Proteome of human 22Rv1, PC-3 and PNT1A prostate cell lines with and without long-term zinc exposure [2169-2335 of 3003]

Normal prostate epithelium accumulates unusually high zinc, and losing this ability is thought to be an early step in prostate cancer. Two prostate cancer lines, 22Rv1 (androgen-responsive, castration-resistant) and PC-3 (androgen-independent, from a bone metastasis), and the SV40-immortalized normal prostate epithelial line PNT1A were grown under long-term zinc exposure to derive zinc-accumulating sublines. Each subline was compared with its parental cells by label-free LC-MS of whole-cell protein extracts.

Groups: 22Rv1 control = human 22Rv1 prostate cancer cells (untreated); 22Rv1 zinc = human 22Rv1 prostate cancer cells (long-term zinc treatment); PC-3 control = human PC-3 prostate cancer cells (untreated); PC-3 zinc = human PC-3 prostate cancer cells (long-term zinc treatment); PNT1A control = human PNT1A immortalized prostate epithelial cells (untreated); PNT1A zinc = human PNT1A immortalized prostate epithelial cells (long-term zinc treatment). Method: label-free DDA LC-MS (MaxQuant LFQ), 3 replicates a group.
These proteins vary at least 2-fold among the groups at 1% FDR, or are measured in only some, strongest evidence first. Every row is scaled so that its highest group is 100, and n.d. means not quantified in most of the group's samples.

| Gene | Protein name | 22Rv1 control | 22Rv1 zinc | PC-3 control | PC-3 zinc | PNT1A control | PNT1A zinc |
| --- | --- | --- | --- | --- | --- | --- | --- |
| SGTA | Small glutamine-rich tetratricopeptide repeat-containing protein alpha | 57 | 58 | 60 | 42 | 81 | 100 |
| AASS | Alpha-aminoadipic semialdehyde synthase, mitochondrial | n.d. | 43 | 26 | n.d. | 78 | 100 |
| SLC29A1 | Equilibrative nucleoside transporter 1 | 45 | 100 | 35 | 56 | 49 | 68 |
| MRPL13 | Large ribosomal subunit protein uL13m | 89 | 100 | 46 | 54 | 59 | 68 |
| PPAT | Amidophosphoribosyltransferase | 92 | 100 | 78 | 39 | 40 | 33 |
| ARL2BP | ADP-ribosylation factor-like protein 2-binding protein | 66 | 64 | 35 | 43 | 89 | 100 |
| RAB4B | Ras-related protein Rab-4B | 33 | n.d. | 100 | 79 | 64 | 60 |
| DBNL | Drebrin-like protein | 57 | 58 | 44 | 68 | 96 | 100 |
| CCZ1/CCZ1B | Vacuolar fusion protein CCZ1 homolog | 73 | 100 | 51 | 81 | 33 | 45 |
| UTP20 | Small subunit processome component 20 homolog | 50 | 60 | 100 | 100 | 48 | 49 |
| DCK | Deoxycytidine kinase | 67 | 100 | 63 | 42 | 89 | 52 |
| UMPS | Uridine 5'-monophosphate synthase | 100 | 83 | 47 | 71 | 78 | 87 |
| HLA-G | HLA class I histocompatibility antigen, alpha chain G | n.d. | n.d. | n.d. | 26 | 100 | 31 |
| ATP6V1D | V-type proton ATPase subunit D | 100 | 75 | 44 | 42 | 97 | 88 |
| OAS2 | 2'-5'-oligoadenylate synthase 2 | n.d. | 14 | 30 | 87 | 100 | 47 |
| HSPE1 | 10 kDa heat shock protein, mitochondrial | 100 | 82 | 48 | 61 | 50 | 70 |
| TRIP11 | Thyroid receptor-interacting protein 11 | 39 | 52 | 88 | 100 | 51 | 66 |
| RBBP4 | Histone-binding protein RBBP4 | 100 | 75 | 53 | 50 | 74 | 81 |
| MAP4K5 | Mitogen-activated protein kinase kinase kinase kinase 5 | 30 | n.d. | 73 | 100 | 53 | 77 |
| CNNM3 | Metal transporter CNNM3 | 37 | 61 | 41 | 39 | 94 | 100 |
| CAVIN3 | Caveolae-associated protein 3 | n.d. | n.d. | n.d. | n.d. | 100 | 45 |
| NAA40 | N-alpha-acetyltransferase 40 | 65 | 42 | 60 | 27 | 98 | 100 |
| AP2M1 | AP-2 complex subunit mu | 56 | 50 | 100 | 77 | 72 | 86 |
| DDX50 | ATP-dependent RNA helicase DDX50 | 69 | 70 | 70 | 100 | 40 | 70 |
| XPOT | Exportin-T | 88 | 90 | 93 | 100 | 51 | 43 |
| GPRC5C | G-protein coupled receptor family C group 5 member C | n.d. | n.d. | 100 | 60 | 24 | 28 |
| GOLM2 | Protein GOLM2 | 67 | 100 | 37 | 32 | 73 | 45 |
| CISD1 | CDGSH iron-sulfur domain-containing protein 1 | 94 | 100 | 94 | 59 | 58 | 39 |
| PRMT5 | Protein arginine N-methyltransferase 5 | 49 | 49 | 100 | 59 | 57 | 71 |
| MRC2 | C-type mannose receptor 2 | n.d. | n.d. | 35 | n.d. | 100 | 55 |
| GFM2 | Ribosome-releasing factor 2, mitochondrial | 63 | 60 | 39 | 48 | 90 | 100 |
| VRK3 | Serine/threonine-protein kinase VRK3 | 79 | 41 | 51 | n.d. | 67 | 100 |
| NDUFA8 | NADH dehydrogenase [ubiquinone] 1 alpha subcomplex subunit 8 | 95 | 100 | 48 | 67 | 69 | 60 |
| SMC4 | Structural maintenance of chromosomes protein 4 | 50 | 42 | 42 | 49 | 100 | 93 |
| PHAX | Phosphorylated adapter RNA export protein | 69 | 56 | 33 | 43 | 98 | 100 |
| RRP15 | RRP15-like protein | 63 | 69 | 82 | 100 | 40 | 44 |
| MBD2 | Methyl-CpG-binding domain protein 2 | 88 | 95 | 81 | 100 | 44 | 46 |
| RING1 | E3 ubiquitin-protein ligase RING1 | 100 | 86 | 60 | 43 | 76 | 59 |
| TTC33 | Tetratricopeptide repeat protein 33 | 31 | 36 | 33 | 36 | 100 | 98 |
| DCPS | m7GpppX diphosphatase | 50 | 100 | 73 | 66 | 49 | 46 |
| PPP5C | Serine/threonine-protein phosphatase 5 | 48 | 57 | 60 | 51 | 93 | 100 |
| MRFAP1 | MORF4 family-associated protein 1 | 100 | 49 | n.d. | 32 | 79 | 62 |
| TEAD1/TEAD4/TEAD3/… | Transcriptional enhancer factor TEF-1 | 48 | 42 | 71 | 100 | 96 | 98 |
| HMGN5 | High mobility group nucleosome-binding domain-containing protein 5 | 76 | 100 | 38 | n.d. | n.d. | n.d. |
| SEPTIN3 | Neuronal-specific septin-3 | 73 | 100 | n.d. | n.d. | 34 | 61 |
| ADD1 | Alpha-adducin | 47 | 60 | 39 | 53 | 100 | 69 |
| LAP3 | Cytosol aminopeptidase | 42 | 72 | 49 | 49 | 100 | 51 |
| EIF2B4 | Translation initiation factor eIF2B subunit delta | 66 | 72 | 100 | 59 | 49 | 56 |
| MCTS1 | Malignant T-cell-amplified sequence 1 | 46 | 57 | 96 | 100 | 67 | 73 |
| SRC | Proto-oncogene tyrosine-protein kinase Src | 100 | 60 | 73 | 60 | 46 | 34 |
| NT5C3B | 7-methylguanosine phosphate-specific 5'-nucleotidase | 75 | 53 | n.d. | 37 | 73 | 100 |
| WDR4 | tRNA (guanine-N(7)-)-methyltransferase non-catalytic subunit WDR4 | 39 | 53 | 91 | 100 | 52 | 57 |
| SPATA20 | Spermatogenesis-associated protein 20 | 100 | 81 | 86 | 39 | n.d. | 34 |
| TJP2 | Tight junction protein 2 | 44 | 66 | 44 | 77 | 83 | 100 |
| NCAPH | Condensin complex subunit 2 | 52 | 46 | 52 | 54 | 100 | 89 |
| IVD | Isovaleryl-CoA dehydrogenase, mitochondrial | 81 | 100 | 73 | 46 | 51 | 50 |
| ARL8A | ADP-ribosylation factor-like protein 8A | 80 | 80 | 100 | 80 | 48 | 49 |
| STXBP1 | Syntaxin-binding protein 1 | 33 | 22 | 47 | 24 | 100 | 65 |
| COQ3 | Ubiquinone biosynthesis O-methyltransferase, mitochondrial | 100 | 64 | 40 | 31 | 43 | 36 |
| RBKS | Ribokinase | 72 | 100 | n.d. | 48 | 28 | n.d. |
| TMED9 | Transmembrane emp24 domain-containing protein 9 | 51 | 46 | 66 | 86 | 100 | 83 |
| CHD8 | Chromodomain-helicase-DNA-binding protein 8 | 27 | 33 | 44 | 43 | 100 | 75 |
| DHRS13 | Dehydrogenase/reductase SDR family member 13 | 100 | 93 | n.d. | n.d. | 47 | 36 |
| SPRYD7 | SPRY domain-containing protein 7 | 62 | 100 | 36 | 55 | 42 | 43 |
| NOC3L | Nucleolar complex protein 3 homolog | 65 | 94 | 100 | 89 | 44 | 63 |
| MTIF3 | Translation initiation factor IF-3, mitochondrial | 89 | 100 | 85 | 83 | 35 | 39 |
| NDUFS8 | NADH dehydrogenase [ubiquinone] iron-sulfur protein 8, mitochondrial | 89 | 100 | 56 | 74 | 43 | 50 |
| NSL1 | Kinetochore-associated protein NSL1 homolog | 65 | 53 | 45 | 42 | 95 | 100 |
| TMEM214 | Transmembrane protein 214 | 52 | 49 | 94 | 100 | 88 | 99 |
| UEVLD | Ubiquitin-conjugating enzyme E2 variant 3 | 46 | 68 | 80 | 100 | 37 | 58 |
| HEATR5B | HEAT repeat-containing protein 5B | 100 | 100 | 67 | 81 | 31 | 52 |
| ERC1 | ELKS/Rab6-interacting/CAST family member 1 | 22 | 37 | 41 | 51 | 100 | 72 |
| IRF2BP1 | Interferon regulatory factor 2-binding protein 1 | 100 | 67 | 45 | 42 | 71 | 76 |
| RAB27A | Ras-related protein Rab-27A | 39 | 63 | n.d. | 47 | 99 | 100 |
| PFDN1 | Prefoldin subunit 1 | 47 | 50 | 100 | 93 | 50 | 47 |
| MLPH | Melanophilin | 100 | 35 | 59 | 46 | n.d. | n.d. |
| TBC1D24 | TBC1 domain family member 24 | 95 | 100 | n.d. | 39 | 45 | 76 |
| WDR55 | WD repeat-containing protein 55 | 32 | 50 | 68 | 63 | 64 | 100 |
| PTMA | Prothymosin alpha | 100 | 55 | 69 | 38 | 78 | 75 |
| ATP5MK | ATP synthase F(0) complex subunit k, mitochondrial | 85 | 100 | 43 | 58 | 42 | 45 |
| PALS2 | Protein PALS2 | 55 | 37 | 48 | 64 | 100 | 79 |
| YY1 | Transcriptional repressor protein YY1 | 71 | 96 | 51 | 42 | 85 | 100 |
| RAMAC | RNA guanine-N7 methyltransferase activating subunit | 45 | 38 | 85 | 100 | 47 | 37 |
| ITPA | Inosine triphosphate pyrophosphatase | 74 | 46 | 100 | 66 | 63 | 71 |
| CD9 | CD9 antigen | 74 | 37 | 61 | 83 | 100 | 61 |
| MTG1 | Mitochondrial ribosome-associated GTPase 1 | 100 | 97 | n.d. | 30 | 55 | 83 |
| MAP1LC3B/MAP1LC3B2 | Microtubule-associated protein 1 light chain 3 beta | 27 | 100 | 24 | 25 | 36 | 22 |
| EHBP1L1 | EH domain-binding protein 1-like protein 1 | 27 | n.d. | 100 | 42 | 52 | 39 |
| RAB3D | Ras-related protein Rab-3D | 72 | 69 | 71 | 100 | 39 | 62 |
| TPT1 | Translationally-controlled tumor protein | 48 | 60 | 100 | 93 | 100 | 78 |
| KIF2A | Kinesin-like protein KIF2A | 50 | 54 | 38 | 42 | 71 | 100 |
| CD47 | Leukocyte surface antigen CD47 | 35 | 40 | 52 | 84 | 100 | 63 |
| ABRAXAS2 | BRISC complex subunit Abraxas 2 | 90 | 100 | 61 | 71 | 34 | 51 |
| PVR | Poliovirus receptor | n.d. | 40 | 99 | 100 | 33 | 43 |
| ARHGAP35 | Rho GTPase-activating protein 35 | 68 | 66 | 50 | 38 | 100 | 95 |
| SFXN3 | Sideroflexin-3 | 63 | 100 | 84 | 88 | 47 | 42 |
| JMJD6 | Bifunctional arginine demethylase and lysyl-hydroxylase JMJD6 | 48 | 56 | 100 | 41 | 62 | 75 |
| ANAPC7 | Anaphase-promoting complex subunit 7 | 60 | 53 | 64 | 48 | 100 | 91 |
| MKRN2 | E3 ubiquitin-protein ligase makorin-2 | 42 | 39 | 100 | 64 | 31 | 50 |
| SUPT6H | Transcription elongation factor SPT6 | 70 | 58 | 44 | 58 | 91 | 100 |
| CHP1 | Calcineurin B homologous protein 1 | 77 | 100 | 47 | 43 | 56 | 57 |
| SLC33A1 | Acetyl-coenzyme A transporter 1 | 57 | 64 | 100 | 85 | 47 | 37 |
| PFDN5 | Prefoldin subunit 5 | 70 | 69 | 92 | 100 | 46 | 54 |
| GCAT | 2-amino-3-ketobutyrate coenzyme A ligase, mitochondrial | 88 | 100 | 49 | 41 | 60 | 86 |
| LACTB | Serine beta-lactamase-like protein LACTB, mitochondrial | 62 | 58 | 53 | 70 | 42 | 100 |
| ADAM15 | Disintegrin and metalloproteinase domain-containing protein 15 | 78 | 100 | 61 | 51 | 25 | 27 |
| FHIP2A | FHF complex subunit HOOK interacting protein 2A | 85 | 78 | 68 | 100 | 52 | 37 |
| THAP11 | THAP domain-containing protein 11 | 88 | 80 | 54 | 26 | 100 | 81 |
| FAM98A | Protein FAM98A | 47 | 47 | 74 | 100 | 48 | 54 |
| FTSJ3 | pre-rRNA 2'-O-ribose RNA methyltransferase FTSJ3 | 48 | 74 | 100 | 67 | 44 | 60 |
| SUMF1 | Formylglycine-generating enzyme | 48 | 46 | 100 | 72 | n.d. | n.d. |
| LRRC14 | Leucine-rich repeat-containing protein 14 | 44 | 52 | 100 | 44 | 73 | 56 |
| RANGAP1 | Ran GTPase-activating protein 1 | 48 | 59 | 100 | 77 | 79 | 89 |
| C3 | Complement C3 | n.d. | n.d. | 30 | 90 | 100 | n.d. |
| CBR4 | 3-oxoacyl-[acyl-carrier-protein] reductase | 100 | 96 | n.d. | 38 | n.d. | n.d. |
| HSPBP1 | Hsp70-binding protein 1 | 41 | 47 | 73 | 100 | 41 | 52 |
| ASF1B | Histone chaperone ASF1B | 44 | 37 | 22 | 95 | 100 | 82 |
| PHF3 | PHD finger protein 3 | 66 | 69 | 43 | 37 | 100 | 99 |
| OXSM | 3-oxoacyl-[acyl-carrier-protein] synthase, mitochondrial | 94 | 100 | 58 | 48 | n.d. | n.d. |
| UBQLN4 | Ubiquilin-4 | 100 | 98 | 64 | 85 | 54 | 47 |
| RAB8A | Ras-related protein Rab-8A | 46 | 56 | 80 | 53 | 100 | 68 |
| FMC1 | Protein FMC1 homolog | 93 | 100 | 49 | 38 | n.d. | n.d. |
| AK3 | GTP:AMP phosphotransferase AK3, mitochondrial | 54 | 41 | 93 | 100 | 41 | 67 |
| CLNS1A | Methylosome subunit pICln | 87 | 100 | 82 | 61 | 44 | 37 |
| NOP14 | Nucleolar protein 14 | 51 | 71 | 80 | 100 | 50 | 41 |
| HSD17B12 | Very-long-chain 3-oxoacyl-CoA reductase | 78 | 72 | 80 | 100 | 47 | 49 |
| FAR1 | Fatty acyl-CoA reductase 1 | 100 | 56 | 68 | 30 | 72 | 81 |
| PIN4 | Peptidyl-prolyl cis-trans isomerase NIMA-interacting 4 | 55 | 46 | 90 | 48 | 88 | 100 |
| PCNP | PEST proteolytic signal-containing nuclear protein | 100 | 85 | 67 | 84 | 56 | 45 |
| PURB | Transcriptional regulator protein Pur-beta | 89 | 100 | 53 | 76 | 45 | 51 |
| PFDN2 | Prefoldin subunit 2 | 75 | 66 | 99 | 100 | 49 | 53 |
| OSGEP | tRNA N6-adenosine threonylcarbamoyltransferase | 48 | 46 | 100 | 69 | 48 | 74 |
| GOSR1 | Golgi SNAP receptor complex member 1 | 60 | 94 | 41 | 55 | 100 | 73 |
| JPT2 | Jupiter microtubule associated homolog 2 | 42 | 41 | 54 | 61 | 100 | 82 |
| FTO | Alpha-ketoglutarate-dependent dioxygenase FTO | 82 | 53 | 36 | 42 | 90 | 100 |
| FARS2 | Phenylalanine--tRNA ligase, mitochondrial | 79 | 100 | 90 | 87 | 40 | 67 |
| RIF1 | Telomere-associated protein RIF1 | 34 | 30 | 58 | 58 | 100 | 92 |
| MRPL58 | Large ribosomal subunit protein mL62 | 86 | 100 | 45 | 45 | 61 | 65 |
| NOP58 | Nucleolar protein 58 | 98 | 100 | 79 | 99 | 46 | 53 |
| ZFC3H1 | Zinc finger C3H1 domain-containing protein | 38 | 28 | 100 | 86 | 65 | 65 |
| INPP4A | Inositol polyphosphate-4-phosphatase type I A | 39 | n.d. | 44 | 94 | 72 | 100 |
| VRK1 | Serine/threonine-protein kinase VRK1 | 63 | 55 | 74 | 42 | 84 | 100 |
| NOP16 | Nucleolar protein 16 | 64 | 80 | 87 | 100 | 46 | 58 |
| CYP20A1 | Cytochrome P450 20A1 | 100 | 81 | 71 | 63 | 36 | 41 |
| NDUFS4 | NADH dehydrogenase [ubiquinone] iron-sulfur protein 4, mitochondrial | 91 | 100 | 38 | 69 | 55 | 60 |
| HDAC2 | Histone deacetylase 2 | 64 | 49 | 58 | 59 | 100 | 95 |
| GNAI2 | Guanine nucleotide-binding protein G(i) subunit alpha-2 | 87 | 100 | 74 | 49 | 51 | 50 |
| ARRB1 | Beta-arrestin-1 | 54 | 36 | 58 | 68 | 100 | 79 |
| ZER1 | Protein zer-1 homolog | 25 | 28 | n.d. | n.d. | 93 | 100 |
| RBBP7 | Histone-binding protein RBBP7 | 49 | 43 | 53 | 55 | 88 | 100 |
| AAMP | Angio-associated migratory cell protein | 44 | 38 | 68 | 100 | 53 | 57 |
| MRPS18A | Large ribosomal subunit protein mL66 | 72 | 100 | 37 | 39 | 49 | 48 |
| PAWR | PRKC apoptosis WT1 regulator protein | 59 | 55 | 48 | 100 | 59 | 75 |
| MGST1 | Microsomal glutathione S-transferase 1 | 49 | 22 | 42 | 100 | 25 | 28 |
| ELP3 | Elongator complex protein 3 | 91 | 100 | 59 | 41 | 61 | 60 |
| PMS1 | PMS1 protein homolog 1 | 80 | 100 | 36 | n.d. | 41 | 50 |
| BNIP2 | BCL2/adenovirus E1B 19 kDa protein-interacting protein 2 | 55 | 38 | 100 | 72 | 100 | 83 |
| DNAJB1 | DnaJ homolog subfamily B member 1 | 62 | 44 | 100 | 80 | 100 | 74 |
| THEM6 | Protein THEM6 | 74 | 100 | 75 | 74 | 40 | 42 |
| MRPL22 | Large ribosomal subunit protein uL22m | 84 | 100 | 48 | 54 | 72 | 87 |
| XRCC1 | DNA repair protein XRCC1 | 99 | 85 | 44 | 48 | 100 | 84 |
| GBP4 | Guanylate-binding protein 4 | n.d. | n.d. | n.d. | n.d. | 100 | 31 |
| ACADVL | Very long-chain specific acyl-CoA dehydrogenase, mitochondrial | 72 | 75 | 48 | 100 | 61 | 54 |
| METTL26 | Methyltransferase-like 26 | 100 | 97 | 43 | 73 | 81 | 75 |
| PIH1D1 | PIH1 domain-containing protein 1 | 47 | 64 | 95 | 100 | 62 | 32 |
| RNGTT | mRNA-capping enzyme | 75 | 57 | 38 | 38 | 100 | 74 |
| LRSAM1 | E3 ubiquitin-protein ligase LRSAM1 | 100 | 84 | 30 | 35 | 41 | 33 |